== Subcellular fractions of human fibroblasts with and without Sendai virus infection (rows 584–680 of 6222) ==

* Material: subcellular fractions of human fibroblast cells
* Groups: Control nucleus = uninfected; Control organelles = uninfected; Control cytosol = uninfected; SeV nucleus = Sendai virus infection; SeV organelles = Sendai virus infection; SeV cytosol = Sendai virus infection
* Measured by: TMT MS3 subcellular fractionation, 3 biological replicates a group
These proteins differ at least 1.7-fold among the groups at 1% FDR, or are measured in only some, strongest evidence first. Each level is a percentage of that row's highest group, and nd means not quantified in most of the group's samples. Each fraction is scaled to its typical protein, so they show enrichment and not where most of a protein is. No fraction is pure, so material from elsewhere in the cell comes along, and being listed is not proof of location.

{"Symbol": "PPP3R1", "Control nucleus": 12, "Control organelles": 17, "Control cytosol": 95, "SeV nucleus": 13, "SeV organelles": 15, "SeV cytosol": 100}
{"Symbol": "RCC1", "Control nucleus": 100, "Control organelles": 11, "Control cytosol": 14, "SeV nucleus": 99, "SeV organelles": 11, "SeV cytosol": 12}
{"Symbol": "HMGCS1", "Control nucleus": 9, "Control organelles": 7, "Control cytosol": 100, "SeV nucleus": 7, "SeV organelles": 7, "SeV cytosol": 91}
{"Symbol": "AIFM1", "Control nucleus": 72, "Control organelles": 100, "Control cytosol": 16, "SeV nucleus": 72, "SeV organelles": 81, "SeV cytosol": 15}
{"Symbol": "ADSL", "Control nucleus": 14, "Control organelles": 13, "Control cytosol": 88, "SeV nucleus": 14, "SeV organelles": 15, "SeV cytosol": 100}
{"Symbol": "AKR1C2", "Control nucleus": 10, "Control organelles": 8, "Control cytosol": 87, "SeV nucleus": 12, "SeV organelles": 10, "SeV cytosol": 100}
{"Symbol": "FADS2", "Control nucleus": 91, "Control organelles": 100, "Control cytosol": 12, "SeV nucleus": 92, "SeV organelles": 89, "SeV cytosol": 9}
{"Symbol": "PCYT2", "Control nucleus": 9, "Control organelles": 13, "Control cytosol": 97, "SeV nucleus": 8, "SeV organelles": 12, "SeV cytosol": 100}
{"Symbol": "PAFAH1B3", "Control nucleus": 12, "Control organelles": 15, "Control cytosol": 86, "SeV nucleus": 13, "SeV organelles": 15, "SeV cytosol": 100}
{"Symbol": "IER3IP1", "Control nucleus": 39, "Control organelles": 86, "Control cytosol": 8, "SeV nucleus": 29, "SeV organelles": 100, "SeV cytosol": 4}
{"Symbol": "PLS3", "Control nucleus": 15, "Control organelles": 29, "Control cytosol": 91, "SeV nucleus": 14, "SeV organelles": 29, "SeV cytosol": 100}
{"Symbol": "COPS5", "Control nucleus": 34, "Control organelles": 16, "Control cytosol": 94, "SeV nucleus": 35, "SeV organelles": 16, "SeV cytosol": 100}
{"Symbol": "ZBTB8OS", "Control nucleus": 5, "Control organelles": 4, "Control cytosol": 90, "SeV nucleus": 4, "SeV organelles": 4, "SeV cytosol": 100}
{"Symbol": "CTCF", "Control nucleus": 100, "Control organelles": 21, "Control cytosol": 15, "SeV nucleus": 94, "SeV organelles": 16, "SeV cytosol": 12}
{"Symbol": "CCDC134", "Control nucleus": 77, "Control organelles": 100, "Control cytosol": 14, "SeV nucleus": 75, "SeV organelles": 96, "SeV cytosol": 15}
{"Symbol": "TMPO", "Control nucleus": 87, "Control organelles": 17, "Control cytosol": 13, "SeV nucleus": 100, "SeV organelles": 15, "SeV cytosol": 12}
{"Symbol": "RPL7L1", "Control nucleus": 91, "Control organelles": 24, "Control cytosol": 12, "SeV nucleus": 100, "SeV organelles": 21, "SeV cytosol": 11}
{"Symbol": "COX7C", "Control nucleus": 99, "Control organelles": 93, "Control cytosol": 6, "SeV nucleus": 100, "SeV organelles": 99, "SeV cytosol": 4}
{"Symbol": "FHIP2A", "Control nucleus": 14, "Control organelles": 29, "Control cytosol": 100, "SeV nucleus": 15, "SeV organelles": 29, "SeV cytosol": 94}
{"Symbol": "TRIM21", "Control nucleus": 12, "Control organelles": 14, "Control cytosol": 65, "SeV nucleus": 13, "SeV organelles": 16, "SeV cytosol": 100}
{"Symbol": "CDC37", "Control nucleus": 15, "Control organelles": 15, "Control cytosol": 100, "SeV nucleus": 13, "SeV organelles": 16, "SeV cytosol": 93}
{"Symbol": "KIF5B", "Control nucleus": 13, "Control organelles": 28, "Control cytosol": 100, "SeV nucleus": 13, "SeV organelles": 26, "SeV cytosol": 90}
{"Symbol": "CARS1", "Control nucleus": 16, "Control organelles": 23, "Control cytosol": 99, "SeV nucleus": 16, "SeV organelles": 23, "SeV cytosol": 100}
{"Symbol": "PDLIM2", "Control nucleus": 17, "Control organelles": 8, "Control cytosol": 100, "SeV nucleus": 15, "SeV organelles": 11, "SeV cytosol": 74}
{"Symbol": "ELP1", "Control nucleus": 14, "Control organelles": 28, "Control cytosol": 98, "SeV nucleus": 15, "SeV organelles": 26, "SeV cytosol": 100}
{"Symbol": "SFN", "Control nucleus": 10, "Control organelles": 16, "Control cytosol": 87, "SeV nucleus": 11, "SeV organelles": 18, "SeV cytosol": 100}
{"Symbol": "RELA", "Control nucleus": 10, "Control organelles": 14, "Control cytosol": 100, "SeV nucleus": 28, "SeV organelles": 16, "SeV cytosol": 75}
{"Symbol": "PDGFRA", "Control nucleus": 53, "Control organelles": 100, "Control cytosol": 13, "SeV nucleus": 39, "SeV organelles": 76, "SeV cytosol": 13}
{"Symbol": "MTIF3", "Control nucleus": 74, "Control organelles": 100, "Control cytosol": 12, "SeV nucleus": 70, "SeV organelles": 84, "SeV cytosol": 11}
{"Symbol": "NANP", "Control nucleus": 13, "Control organelles": 23, "Control cytosol": 91, "SeV nucleus": 12, "SeV organelles": 21, "SeV cytosol": 100}
{"Symbol": "RBM14", "Control nucleus": 100, "Control organelles": 23, "Control cytosol": 12, "SeV nucleus": 97, "SeV organelles": 18, "SeV cytosol": 10}
{"Symbol": "CEBPZ", "Control nucleus": 98, "Control organelles": 16, "Control cytosol": 13, "SeV nucleus": 100, "SeV organelles": 14, "SeV cytosol": 12}
{"Symbol": "ACVR1", "Control nucleus": 45, "Control organelles": 90, "Control cytosol": 12, "SeV nucleus": 53, "SeV organelles": 100, "SeV cytosol": 12}
{"Symbol": "CYC1", "Control nucleus": 89, "Control organelles": 100, "Control cytosol": 14, "SeV nucleus": 86, "SeV organelles": 90, "SeV cytosol": 12}
{"Symbol": "SORD", "Control nucleus": 8, "Control organelles": 10, "Control cytosol": 100, "SeV nucleus": 8, "SeV organelles": 11, "SeV cytosol": 95}
{"Symbol": "C5orf22", "Control nucleus": 12, "Control organelles": 8, "Control cytosol": 84, "SeV nucleus": 10, "SeV organelles": 8, "SeV cytosol": 100}
{"Symbol": "C11orf68", "Control nucleus": 15, "Control organelles": 14, "Control cytosol": 100, "SeV nucleus": 16, "SeV organelles": 16, "SeV cytosol": 95}
{"Symbol": "ANKRD40", "Control nucleus": 9, "Control organelles": 13, "Control cytosol": 85, "SeV nucleus": 9, "SeV organelles": 13, "SeV cytosol": 100}
{"Symbol": "PPP3CA", "Control nucleus": 14, "Control organelles": 15, "Control cytosol": 100, "SeV nucleus": 14, "SeV organelles": 16, "SeV cytosol": 96}
{"Symbol": "FHL1", "Control nucleus": 15, "Control organelles": 17, "Control cytosol": 100, "SeV nucleus": 12, "SeV organelles": 20, "SeV cytosol": 99}
{"Symbol": "DRG2", "Control nucleus": 14, "Control organelles": 25, "Control cytosol": 99, "SeV nucleus": 13, "SeV organelles": 28, "SeV cytosol": 100}
{"Symbol": "PPP5C", "Control nucleus": 11, "Control organelles": 12, "Control cytosol": 98, "SeV nucleus": 10, "SeV organelles": 13, "SeV cytosol": 100}
{"Symbol": "BDH2", "Control nucleus": 13, "Control organelles": 13, "Control cytosol": 100, "SeV nucleus": 13, "SeV organelles": 13, "SeV cytosol": 96}
{"Symbol": "BCAP31", "Control nucleus": 60, "Control organelles": 100, "Control cytosol": 17, "SeV nucleus": 64, "SeV organelles": 93, "SeV cytosol": 15}
{"Symbol": "HNRNPL", "Control nucleus": 91, "Control organelles": 24, "Control cytosol": 15, "SeV nucleus": 100, "SeV organelles": 17, "SeV cytosol": 14}
{"Symbol": "UBE2K", "Control nucleus": 11, "Control organelles": 16, "Control cytosol": 100, "SeV nucleus": 11, "SeV organelles": 20, "SeV cytosol": 93}
{"Symbol": "GNL2", "Control nucleus": 100, "Control organelles": 22, "Control cytosol": 19, "SeV nucleus": 96, "SeV organelles": 19, "SeV cytosol": 15}
{"Symbol": "F3", "Control nucleus": 50, "Control organelles": 100, "Control cytosol": 10, "SeV nucleus": 38, "SeV organelles": 78, "SeV cytosol": 10}
{"Symbol": "RRM1", "Control nucleus": 15, "Control organelles": 31, "Control cytosol": 91, "SeV nucleus": 15, "SeV organelles": 31, "SeV cytosol": 100}
{"Symbol": "SMARCA5", "Control nucleus": 98, "Control organelles": 17, "Control cytosol": 15, "SeV nucleus": 100, "SeV organelles": 18, "SeV cytosol": 13}
{"Symbol": "PDCD11", "Control nucleus": 100, "Control organelles": 17, "Control cytosol": 13, "SeV nucleus": 88, "SeV organelles": 14, "SeV cytosol": 12}
{"Symbol": "ZFYVE16", "Control nucleus": 14, "Control organelles": 25, "Control cytosol": 97, "SeV nucleus": 13, "SeV organelles": 24, "SeV cytosol": 100}
{"Symbol": "MAP2K2", "Control nucleus": 14, "Control organelles": 36, "Control cytosol": 95, "SeV nucleus": 13, "SeV organelles": 34, "SeV cytosol": 100}
{"Symbol": "CMAS", "Control nucleus": 100, "Control organelles": 25, "Control cytosol": 14, "SeV nucleus": 99, "SeV organelles": 21, "SeV cytosol": 12}
{"Symbol": "SLC39A6", "Control nucleus": 56, "Control organelles": 100, "Control cytosol": 8, "SeV nucleus": 63, "SeV organelles": 92, "SeV cytosol": 7}
{"Symbol": "TOMM40", "Control nucleus": 63, "Control organelles": 100, "Control cytosol": 14, "SeV nucleus": 67, "SeV organelles": 94, "SeV cytosol": 12}
{"Symbol": "TAGLN", "Control nucleus": 15, "Control organelles": 21, "Control cytosol": 99, "SeV nucleus": 17, "SeV organelles": 25, "SeV cytosol": 100}
{"Symbol": "ITGA1", "Control nucleus": 57, "Control organelles": 100, "Control cytosol": 17, "SeV nucleus": 57, "SeV organelles": 100, "SeV cytosol": 16}
{"Symbol": "ARCN1", "Control nucleus": 16, "Control organelles": 22, "Control cytosol": 100, "SeV nucleus": 14, "SeV organelles": 26, "SeV cytosol": 91}
{"Symbol": "LIMK2", "Control nucleus": 7, "Control organelles": 10, "Control cytosol": 100, "SeV nucleus": 7, "SeV organelles": 11, "SeV cytosol": 71}
{"Symbol": "S100A11", "Control nucleus": 11, "Control organelles": 13, "Control cytosol": 97, "SeV nucleus": 15, "SeV organelles": 15, "SeV cytosol": 100}
{"Symbol": "PRPSAP1", "Control nucleus": 12, "Control organelles": 21, "Control cytosol": 99, "SeV nucleus": 15, "SeV organelles": 24, "SeV cytosol": 100}
{"Symbol": "H2AC11", "Control nucleus": 83, "Control organelles": 15, "Control cytosol": 9, "SeV nucleus": 100, "SeV organelles": 10, "SeV cytosol": 8}
{"Symbol": "RABGGTA", "Control nucleus": 9, "Control organelles": 10, "Control cytosol": 100, "SeV nucleus": 11, "SeV organelles": 12, "SeV cytosol": 96}
{"Symbol": "GPHN", "Control nucleus": 12, "Control organelles": 21, "Control cytosol": 100, "SeV nucleus": 12, "SeV organelles": 22, "SeV cytosol": 94}
{"Symbol": "GINS2", "Control nucleus": 22, "Control organelles": 11, "Control cytosol": 99, "SeV nucleus": 16, "SeV organelles": 12, "SeV cytosol": 100}
{"Symbol": "SRPRB", "Control nucleus": 74, "Control organelles": 100, "Control cytosol": 11, "SeV nucleus": 73, "SeV organelles": 94, "SeV cytosol": 10}
{"Symbol": "UBAP1", "Control nucleus": 12, "Control organelles": 19, "Control cytosol": 100, "SeV nucleus": 12, "SeV organelles": 22, "SeV cytosol": 99}
{"Symbol": "FKBP1A", "Control nucleus": 6, "Control organelles": 5, "Control cytosol": 55, "SeV nucleus": 6, "SeV organelles": 6, "SeV cytosol": 100}
{"Symbol": "VAV2", "Control nucleus": 13, "Control organelles": 25, "Control cytosol": 100, "SeV nucleus": 13, "SeV organelles": 24, "SeV cytosol": 91}
{"Symbol": "IL18", "Control nucleus": 6, "Control organelles": 8, "Control cytosol": 94, "SeV nucleus": 7, "SeV organelles": 9, "SeV cytosol": 100}
{"Symbol": "RABGAP1", "Control nucleus": 16, "Control organelles": 25, "Control cytosol": 99, "SeV nucleus": 15, "SeV organelles": 27, "SeV cytosol": 100}
{"Symbol": "DTYMK", "Control nucleus": 16, "Control organelles": 19, "Control cytosol": 100, "SeV nucleus": 16, "SeV organelles": 20, "SeV cytosol": 92}
{"Symbol": "SIN3A", "Control nucleus": 98, "Control organelles": 16, "Control cytosol": 16, "SeV nucleus": 100, "SeV organelles": 15, "SeV cytosol": 13}
{"Symbol": "RFTN1", "Control nucleus": 44, "Control organelles": 100, "Control cytosol": 14, "SeV nucleus": 46, "SeV organelles": 94, "SeV cytosol": 13}
{"Symbol": "AKAP12", "Control nucleus": 15, "Control organelles": 20, "Control cytosol": 90, "SeV nucleus": 14, "SeV organelles": 20, "SeV cytosol": 100}
{"Symbol": "LEMD2", "Control nucleus": 84, "Control organelles": 41, "Control cytosol": 12, "SeV nucleus": 100, "SeV organelles": 34, "SeV cytosol": 10}
{"Symbol": "MINDY3", "Control nucleus": 8, "Control organelles": 11, "Control cytosol": 82, "SeV nucleus": 8, "SeV organelles": 11, "SeV cytosol": 100}
{"Symbol": "UBE2V1", "Control nucleus": 13, "Control organelles": 20, "Control cytosol": 97, "SeV nucleus": 14, "SeV organelles": 22, "SeV cytosol": 100}
{"Symbol": "ZWILCH", "Control nucleus": 12, "Control organelles": 17, "Control cytosol": 91, "SeV nucleus": 14, "SeV organelles": 22, "SeV cytosol": 100}
{"Symbol": "HEBP1", "Control nucleus": 16, "Control organelles": 26, "Control cytosol": 100, "SeV nucleus": 17, "SeV organelles": 29, "SeV cytosol": 97}
{"Symbol": "PPP6C", "Control nucleus": 10, "Control organelles": 15, "Control cytosol": 100, "SeV nucleus": 11, "SeV organelles": 16, "SeV cytosol": 97}
{"Symbol": "PBDC1", "Control nucleus": 14, "Control organelles": 23, "Control cytosol": 100, "SeV nucleus": 14, "SeV organelles": 26, "SeV cytosol": 98}
{"Symbol": "NAT10", "Control nucleus": 97, "Control organelles": 22, "Control cytosol": 14, "SeV nucleus": 100, "SeV organelles": 17, "SeV cytosol": 13}
{"Symbol": "PFDN2", "Control nucleus": 15, "Control organelles": 24, "Control cytosol": 88, "SeV nucleus": 13, "SeV organelles": 21, "SeV cytosol": 100}
{"Symbol": "C1orf198", "Control nucleus": 12, "Control organelles": 19, "Control cytosol": 100, "SeV nucleus": 13, "SeV organelles": 20, "SeV cytosol": 93}
{"Symbol": "PHKA2", "Control nucleus": 11, "Control organelles": 20, "Control cytosol": 100, "SeV nucleus": 12, "SeV organelles": 21, "SeV cytosol": 86}
{"Symbol": "PLA2G4A", "Control nucleus": 13, "Control organelles": 20, "Control cytosol": 75, "SeV nucleus": 15, "SeV organelles": 26, "SeV cytosol": 100}
{"Symbol": "RNF14", "Control nucleus": 12, "Control organelles": 20, "Control cytosol": 100, "SeV nucleus": 12, "SeV organelles": 24, "SeV cytosol": 100}
{"Symbol": "EFHD2", "Control nucleus": 12, "Control organelles": 26, "Control cytosol": 100, "SeV nucleus": 12, "SeV organelles": 27, "SeV cytosol": 99}
{"Symbol": "NOM1", "Control nucleus": 89, "Control organelles": 21, "Control cytosol": 14, "SeV nucleus": 100, "SeV organelles": 17, "SeV cytosol": 12}
{"Symbol": "TPX2", "Control nucleus": 96, "Control organelles": 22, "Control cytosol": 15, "SeV nucleus": 100, "SeV organelles": 16, "SeV cytosol": 13}
{"Symbol": "WNK1", "Control nucleus": 15, "Control organelles": 28, "Control cytosol": 98, "SeV nucleus": 15, "SeV organelles": 30, "SeV cytosol": 100}
{"Symbol": "ADSS1", "Control nucleus": 9, "Control organelles": 11, "Control cytosol": 100, "SeV nucleus": 7, "SeV organelles": 11, "SeV cytosol": 76}
{"Symbol": "THUMPD3", "Control nucleus": 10, "Control organelles": 20, "Control cytosol": 98, "SeV nucleus": 10, "SeV organelles": 21, "SeV cytosol": 100}
{"Symbol": "YWHAB", "Control nucleus": 12, "Control organelles": 14, "Control cytosol": 92, "SeV nucleus": 12, "SeV organelles": 17, "SeV cytosol": 100}
{"Symbol": "TSC22D1", "Control nucleus": 7, "Control organelles": 9, "Control cytosol": 97, "SeV nucleus": 6, "SeV organelles": 9, "SeV cytosol": 100}